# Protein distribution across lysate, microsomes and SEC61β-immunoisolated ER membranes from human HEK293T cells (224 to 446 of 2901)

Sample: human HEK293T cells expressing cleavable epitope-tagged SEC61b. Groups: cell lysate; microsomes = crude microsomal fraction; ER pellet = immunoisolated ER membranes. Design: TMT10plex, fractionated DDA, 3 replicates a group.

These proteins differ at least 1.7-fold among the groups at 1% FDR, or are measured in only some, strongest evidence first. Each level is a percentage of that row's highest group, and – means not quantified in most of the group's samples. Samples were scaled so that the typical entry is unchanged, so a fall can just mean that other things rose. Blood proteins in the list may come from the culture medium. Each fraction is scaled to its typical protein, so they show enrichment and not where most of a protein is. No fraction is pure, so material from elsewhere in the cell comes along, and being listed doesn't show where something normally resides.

| gene | accession | cell lysate | microsomes | ER pellet |
| --- | --- | --- | --- | --- |
| TMEM43 | Q9BTV4 | 7 | 14 | 100 |
| PDE3B | Q13370 | 7 | 21 | 100 |
| SIL1 | Q9H173 | 7 | 20 | 100 |
| SNRK | Q9NRH2 | 8 | 16 | 100 |
| TGFB1 | P01137 | 7 | 21 | 100 |
| UBXN4 | Q92575 | 8 | 21 | 100 |
| SGPP1 | Q9BX95 | 8 | 19 | 100 |
| ERO1B | Q86YB8 | 7 | 20 | 100 |
| HLA-C | P10321 | 8 | 17 | 100 |
| TMX3 | Q96JJ7 | 7 | 14 | 100 |
| CLSTN3 | Q9BQT9 | 11 | 24 | 100 |
| DNAJB11 | Q9UBS4 | 8 | 17 | 100 |
| PGRMC1 | O00264 | 7 | 18 | 100 |
| DNAJB14 | Q8TBM8 | 7 | 17 | 100 |
| DPY19L3 | Q6ZPD9 | 7 | 16 | 100 |
| NOMO3 | P69849 | 6 | 17 | 100 |
| RCN2 | Q14257 | 8 | 19 | 100 |
| LAMC1 | P11047 | 7 | 20 | 100 |
| DDOST | P39656 | 7 | 18 | 100 |
| P4HA1 | P13674 | 8 | 19 | 100 |
| CHRNA5 | P30532 | 7 | 20 | 100 |
| FAF2 | Q96CS3 | 7 | 17 | 100 |
| DNAJC1 | Q96KC8 | 7 | 21 | 100 |
| RPL29 | P47914 | 9 | 100 | 24 |
| TMTC2 | Q8N394 | 9 | 19 | 100 |
| FKBP14 | Q9NWM8 | 7 | 22 | 100 |
| POGLUT1 | Q8NBL1 | 9 | 21 | 100 |
| KRT8 | P05787 | 8 | 13 | 100 |
| ACSL3 | O95573 | 8 | 19 | 100 |
| OSBPL8 | Q9BZF1 | 8 | 19 | 100 |
| DHRS7 | Q9Y394 | 9 | 19 | 100 |
| STT3A | P46977 | 8 | 15 | 100 |
| CGRRF1 | Q99675 | 7 | 19 | 100 |
| CYP51A1 | Q16850 | 9 | 18 | 100 |
| COL6A2 | P12110 | 8 | 18 | 100 |
| TEX264 | Q9Y6I9 | 8 | 16 | 100 |
| REEP6 | Q96HR9 | 7 | 14 | 100 |
| USP33 | Q8TEY7 | 8 | 15 | 100 |
| ARHGEF18 | Q6ZSZ5 | 7 | 21 | 100 |
| HCCS | P53701 | 7 | 8 | 100 |
| TMED9 | Q9BVK6 | 8 | 24 | 100 |
| LPCAT2 | Q7L5N7 | 9 | 20 | 100 |
| SEC62 | Q99442 | 7 | 17 | 100 |
| DERL1 | Q9BUN8 | 8 | 17 | 100 |
| ATL3 | Q6DD88 | 7 | 17 | 100 |
| VEZT | Q9HBM0 | 8 | 17 | 100 |
| WFS1 | O76024 | 9 | 17 | 100 |
| DNAJC25 | Q9H1X3 | 7 | 18 | 100 |
| DNAJC16 | Q9Y2G8 | 8 | 16 | 100 |
| CKAP4 | Q07065 | 7 | 20 | 100 |
| CYP20A1 | Q6UW02 | 9 | 19 | 100 |
| MYO18A | Q92614 | 8 | 19 | 100 |
| PON2 | Q15165 | 9 | 19 | 100 |
| CNTNAP1 | P78357 | 9 | 17 | 100 |
| MEGF8 | Q7Z7M0 | 8 | 16 | 100 |
| SEC11C | Q9BY50 | 7 | 12 | 100 |
| P3H2 | Q8IVL5 | 8 | 21 | 100 |
| SCCPDH | Q8NBX0 | 9 | 17 | 100 |
| ERP44 | Q9BS26 | 8 | 25 | 100 |
| GGT7 | Q9UJ14 | 8 | 23 | 100 |
| TMT1B | Q6UX53 | 10 | 20 | 100 |
| ADAM17 | P78536 | 8 | 15 | 100 |
| SRPRA | P08240 | 8 | 19 | 100 |
| ANO10 | Q9NW15 | 10 | 18 | 100 |
| YIF1B | Q5BJH7 | 10 | 18 | 100 |
| GUSB | P08236 | 10 | 20 | 100 |
| ALMS1 | Q8TCU4 | 11 | 19 | 100 |
| FADS1 | O60427 | 10 | 20 | 100 |
| TBC1D20 | Q96BZ9 | 9 | 18 | 100 |
| ABHD3 | Q8WU67 | 8 | 18 | 100 |
| CHID1 | Q9BWS9 | 9 | 20 | 100 |
| SUCO | Q9UBS9 | 7 | 21 | 100 |
| PIGT | Q969N2 | 9 | 22 | 100 |
| TOR1AIP2 | Q8NFQ8 | 8 | 21 | 100 |
| KDSR | Q06136 | 9 | 16 | 100 |
| ZCCHC7 | Q8N3Z6 | 11 | 47 | 100 |
| GANAB | Q14697 | 8 | 18 | 100 |
| CALU | O43852 | 9 | 24 | 100 |
| SPTLC1 | O15269 | 8 | 16 | 100 |
| SERPINH1 | P50454 | 8 | 21 | 100 |
| RAB18 | Q9NP72 | 10 | 32 | 100 |
| EMC2 | Q15006 | 8 | 18 | 100 |
| AUP1 | Q9Y679 | 8 | 22 | 100 |
| UFL1 | O94874 | 8 | 22 | 100 |
| TXNDC11 | Q6PKC3 | 9 | 22 | 100 |
| ALDH1L2 | Q3SY69 | 52 | 11 | 100 |
| CYB5R3 | P00387 | 9 | 23 | 100 |
| ALG8 | Q9BVK2 | 9 | 15 | 100 |
| UBE2T | Q9NPD8 | 10 | 20 | 100 |
| LAMB2 | P55268 | 9 | 20 | 100 |
| ARL6IP5 | O75915 | 9 | 15 | 100 |
| RCN1 | Q15293 | 8 | 18 | 100 |
| PROS1 | P07225 | 12 | 19 | 100 |
| ALG5 | Q9Y673 | 10 | 15 | 100 |
| DNAJC3 | Q13217 | 9 | 19 | 100 |
| MESD | Q14696 | 8 | 32 | 100 |
| POGLUT3 | Q7Z4H8 | 9 | 22 | 100 |
| PARP16 | Q8N5Y8 | 9 | 24 | 100 |
| GPAA1 | O43292 | 9 | 15 | 100 |
| LMAN2L | Q9H0V9 | 10 | 34 | 100 |
| ERP29 | P30040 | 9 | 20 | 100 |
| ATP6V1H | Q9UI12 | 9 | 18 | 100 |
| ESYT2 | A0FGR8 | 9 | 24 | 100 |
| TMTC3 | Q6ZXV5 | 8 | 20 | 100 |
| FOXRED2 | Q8IWF2 | 8 | 18 | 100 |
| FKBP9 | O95302 | 9 | 21 | 100 |
| PLXNA3 | P51805 | 13 | 27 | 100 |
| ENTPD5 | O75356 | 9 | 18 | 100 |
| CCDC134 | Q9H6E4 | 8 | 19 | 100 |
| SCAF8 | Q9UPN6 | 22 | 11 | 100 |
| SEC61beta_bait | SEC61beta_bait | 7 | 15 | 100 |
| PGRMC2 | O15173 | 8 | 18 | 100 |
| NDC1 | Q9BTX1 | 8 | 16 | 100 |
| CCPG1 | Q9ULG6 | 9 | 25 | 100 |
| CLCC1 | Q96S66 | 9 | 24 | 100 |
| PREB | Q9HCU5 | 9 | 20 | 100 |
| ANKLE2 | Q86XL3 | 9 | 20 | 100 |
| LPGAT1 | Q92604 | 9 | 22 | 100 |
| CDKAL1 | Q5VV42 | 9 | 20 | 100 |
| PLOD2 | O00469 | 9 | 24 | 100 |
| ELMOD2 | Q8IZ81 | 9 | 21 | 100 |
| P3H1 | Q32P28 | 8 | 21 | 100 |
| TUSC3 | Q13454 | 10 | 15 | 100 |
| OS9 | Q13438 | 10 | 17 | 100 |
| SEC22B | O75396 | 9 | 40 | 100 |
| GHDC | Q8N2G8 | 10 | 18 | 100 |
| GDE1 | Q9NZC3 | 10 | 16 | 100 |
| YIF1A | O95070 | 11 | 28 | 100 |
| IL17RA | Q96F46 | 9 | 21 | 100 |
| SSR1 | P43307 | 8 | 18 | 100 |
| ASPH | Q12797 | 9 | 22 | 100 |
| SCFD1 | Q8WVM8 | 9 | 23 | 100 |
| COLGALT2 | Q8IYK4 | 10 | 20 | 100 |
| GPR89A | B7ZAQ6 | 10 | 23 | 100 |
| HLA-B | P01889 | 10 | 20 | 100 |
| RETREG3 | Q86VR2 | 10 | 24 | 100 |
| SURF4 | O15260 | 11 | 21 | 100 |
| SC5D | O75845 | 9 | 16 | 100 |
| HERC1 | Q15751 | 10 | 28 | 100 |
| CNPY2 | Q9Y2B0 | 8 | 22 | 100 |
| SLMAP | Q14BN4 | 9 | 25 | 100 |
| NENF | Q9UMX5 | 9 | 22 | 100 |
| TYW1 | Q9NV66 | 8 | 21 | 100 |
| TRIM32 | Q13049 | 9 | 20 | 100 |
| PIGS | Q96S52 | 10 | 19 | 100 |
| P3H3 | Q8IVL6 | 10 | 23 | 100 |
| CNST | Q6PJW8 | 11 | 23 | 100 |
| DHRS7B | Q6IAN0 | 10 | 23 | 100 |
| CLN5 | O75503 | 14 | 26 | 100 |
| ABHD6 | Q9BV23 | 10 | 21 | 100 |
| LDAH | Q9H6V9 | 9 | 23 | 100 |
| LAMB1 | P07942 | 10 | 20 | 100 |
| EMC3 | Q9P0I2 | 9 | 15 | 100 |
| ALG11 | Q2TAA5 | 9 | 16 | 100 |
| UBE2G2 | P60604 | 9 | 25 | 100 |
| AGPAT4 | Q9NRZ5 | 12 | 22 | 100 |
| ATRN | O75882 | 11 | 25 | 100 |
| MOGS | Q13724 | 10 | 20 | 100 |
| HSP90B1 | P14625 | 9 | 20 | 100 |
| ABHD16A | O95870 | 10 | 17 | 100 |
| CDK5RAP3 | Q96JB5 | 9 | 25 | 100 |
| LAMA1 | P25391 | 11 | 21 | 100 |
| PRAF2 | O60831 | 10 | 18 | 100 |
| SLC39A7 | Q92504 | 10 | 24 | 100 |
| TAP2 | Q03519 | 10 | 16 | 100 |
| NCEH1 | Q6PIU2 | 10 | 25 | 100 |
| CYB5B | O43169 | 10 | 18 | 100 |
| LMF2 | Q9BU23 | 10 | 18 | 100 |
| SEL1L | Q9UBV2 | 10 | 19 | 100 |
| SQLE | Q14534 | 10 | 19 | 100 |
| LMAN2 | Q12907 | 13 | 45 | 100 |
| RCE1 | Q9Y256 | 11 | 11 | 100 |
| ERMP1 | Q7Z2K6 | 11 | 24 | 100 |
| UGGT1 | Q9NYU2 | 9 | 20 | 100 |
| RNF145 | Q96MT1 | 10 | 23 | 100 |
| STT3B | Q8TCJ2 | 9 | 21 | 100 |
| PTPN1 | P18031 | 11 | 18 | 100 |
| ITSN2 | Q9NZM3 | 10 | 24 | 100 |
| UFSP2 | Q9NUQ7 | 11 | 23 | 100 |
| DIPK2A | Q8NDZ4 | 11 | 27 | 100 |
| SPPL2B | Q8TCT7 | 12 | 22 | 100 |
| ZCRB1 | Q8TBF4 | 29 | 100 | 10 |
| CCDC167 | Q9P0B6 | 7 | 17 | 100 |
| LBR | Q14739 | 8 | 18 | 100 |
| RPL22 | P35268 | 21 | 100 | 9 |
| TMCC2 | O75069 | 11 | 21 | 100 |
| POGLUT2 | Q6UW63 | 11 | 26 | 100 |
| CERS2 | Q96G23 | 11 | 23 | 100 |
| TMCC1 | O94876 | 11 | 22 | 100 |
| VAPA | Q9P0L0 | 10 | 18 | 100 |
| CISD2 | Q8N5K1 | 10 | 20 | 100 |
| MTRR | Q9UBK8 | 13 | 13 | 100 |
| PCYOX1L | Q8NBM8 | 12 | 28 | 100 |
| PLTP | P55058 | 12 | 24 | 100 |
| PTPN2 | P17706 | 10 | 17 | 100 |
| QPCTL | Q9NXS2 | 12 | 20 | 100 |
| RTN4 | Q9NQC3 | 11 | 20 | 100 |
| HSPA5 | P11021 | 10 | 21 | 100 |
| ALG14 | Q96F25 | 11 | 18 | 100 |
| RPLP0 | P05388 | 13 | 100 | 54 |
| AAAS | Q9NRG9 | 9 | 21 | 100 |
| MACO1 | Q8N5G2 | 11 | 29 | 100 |
| SSR4 | P51571 | 9 | 16 | 100 |
| H6PD | O95479 | 11 | 23 | 100 |
| SCFD2 | Q8WU76 | 12 | 25 | 100 |
| SRRT | Q9BXP5 | 24 | 13 | 100 |
| LRP6 | O75581 | 15 | 31 | 100 |
| ERO1A | Q96HE7 | 10 | 27 | 100 |
| P3H4 | Q92791 | 10 | 20 | 100 |
| RETSAT | Q6NUM9 | 11 | 18 | 100 |
| DGLUCY | Q7Z3D6 | 29 | 13 | 100 |
| RAB7A | P51149 | 12 | 31 | 100 |
| COL6A1 | P12109 | 12 | 26 | 100 |
| POMK | Q9H5K3 | 10 | 19 | 100 |
| RPL18A | Q02543 | 14 | 100 | 19 |
| SUMF2 | Q8NBJ7 | 12 | 28 | 100 |
| TMEM161A | Q9NX61 | 12 | 23 | 100 |
| HECTD3 | Q5T447 | 14 | 24 | 100 |
| GMPPB | Q9Y5P6 | 13 | 17 | 100 |
| NCLN | Q969V3 | 10 | 16 | 100 |
| CLSPN | Q9HAW4 | 16 | 13 | 100 |
| RPL17 | P18621 | 16 | 100 | 12 |
| ODR4 | Q5SWX8 | 12 | 26 | 100 |